# Positive-ion lipid profile of livers and liver tumours from male mice with hepatocyte-specific SART1 deletion, aged 6 to 18 months

SART1 is a spliceosome component needed for assembly of the U4/U6.U5 tri-snRNP. Deleting it in hepatocytes with albumin-Cre causes fatty liver by 6 months and spontaneous liver tumours by 18 months. Livers from knockout and Cre-carrying wild-type littermates were taken at 6, 12 and 18 months, with tumours taken from the oldest knockouts, and their lipids were measured in positive ion mode, which mainly captures neutral lipids, sphingomyelins and acylcarnitines.

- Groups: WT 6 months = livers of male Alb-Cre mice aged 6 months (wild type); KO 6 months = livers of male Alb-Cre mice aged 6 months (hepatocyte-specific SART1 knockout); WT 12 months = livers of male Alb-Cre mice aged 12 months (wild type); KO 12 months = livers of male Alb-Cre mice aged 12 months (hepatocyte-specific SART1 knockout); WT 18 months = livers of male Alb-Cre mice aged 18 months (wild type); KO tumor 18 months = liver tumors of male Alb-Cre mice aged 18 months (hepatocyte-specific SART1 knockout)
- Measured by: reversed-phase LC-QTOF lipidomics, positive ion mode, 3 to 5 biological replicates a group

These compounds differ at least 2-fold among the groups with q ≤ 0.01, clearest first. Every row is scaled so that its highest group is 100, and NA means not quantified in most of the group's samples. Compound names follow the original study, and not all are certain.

| metabolite | WT 6 months | KO 6 months | WT 12 months | KO 12 months | WT 18 months | KO tumor 18 months |
| --- | --- | --- | --- | --- | --- | --- |
| TG O-18:0_18:1_20:4 | 80 | 54 | 56 | 15 | 100 | 1 |
| TG 20:1_22:5_22:6 | 3 | 8 | 6 | 6 | 5 | 100 |
| TG 22:4_22:6_22:6 | 5 | 4 | 6 | 6 | 7 | 100 |
| TG 18:1_22:4_22:6 | 5 | 6 | 8 | 11 | 7 | 100 |
| TG 18:1_22:4_22:5 | 5 | 7 | 8 | 13 | 7 | 100 |
| TG 18:2_22:4_22:6 | 9 | 10 | 15 | 16 | 11 | 100 |
| TG 18:1_22:6_22:6 | 6 | 9 | 12 | 10 | 8 | 100 |
| SM 39:1;O2 | 100 | 84 | 63 | 53 | 88 | 15 |
| SM 38:1;O2 | 87 | 100 | 69 | 73 | 92 | 20 |
| SM 40:1;O2 | 100 | 95 | 79 | 66 | 88 | 17 |
| TG 18:1_20:2_22:6 | 9 | 12 | 18 | 23 | 14 | 100 |
| TG 18:0_20:4_22:6 | 10 | 10 | 15 | 18 | 12 | 100 |
| TG 20:2_22:6_22:6 | 14 | 11 | 14 | 14 | 15 | 100 |
| SM 43:4;O2 | 100 | 93 | 46 | 35 | 63 | 14 |
| TG 18:1_20:3_22:4 | 13 | 17 | 17 | 21 | 16 | 100 |
| TG 60:9 | 12 | 16 | 17 | 23 | 15 | 100 |
| TG 59:9 | 17 | 21 | 18 | 26 | 20 | 100 |
| CAR 14:0 | 23 | 62 | 16 | 36 | 18 | 100 |
| CAR 16:0 | 26 | 61 | 24 | 51 | 18 | 100 |
| SM 41:1;O2 | 98 | 100 | 74 | 59 | 86 | 24 |
| SM 40:0;O2 | 92 | 93 | 89 | 90 | 100 | 30 |
| CAR 12:0 | 33 | 61 | 19 | 25 | 24 | 100 |
| CAR 16:0;O | 46 | 69 | 21 | 38 | 21 | 100 |
| SM 37:1;O2 | 100 | 88 | 65 | 71 | 91 | 27 |
| SM 43:1;O2 | 99 | 100 | 69 | 54 | 87 | 27 |
| CAR 14:2 | 65 | 75 | 29 | 22 | 27 | 100 |
| CAR 18:0;O | 27 | 40 | 29 | 52 | 26 | 100 |
| SM 42:0;O2 | 100 | 89 | 73 | 75 | 99 | 34 |
| SM 38:0;O2 | 85 | 100 | 78 | 75 | 92 | 35 |
| LPC 22:6 | 83 | 83 | 79 | 76 | 100 | 30 |
| LPC 22:5 | 100 | 98 | 87 | 84 | 96 | 38 |

Triglycerides carrying two or three long polyunsaturated chains (22:4, 22:5, 22:6) peak sharply in the tumours, and the medium- and long-chain acylcarnitines do too. Several sphingomyelins run lowest in the tumours. The ether triglyceride TG O-18:0_18:1_20:4 is barely detected in tumours. Tumour and non-tumour liver are different tissues, so the tumour column reflects transformation as well as genotype.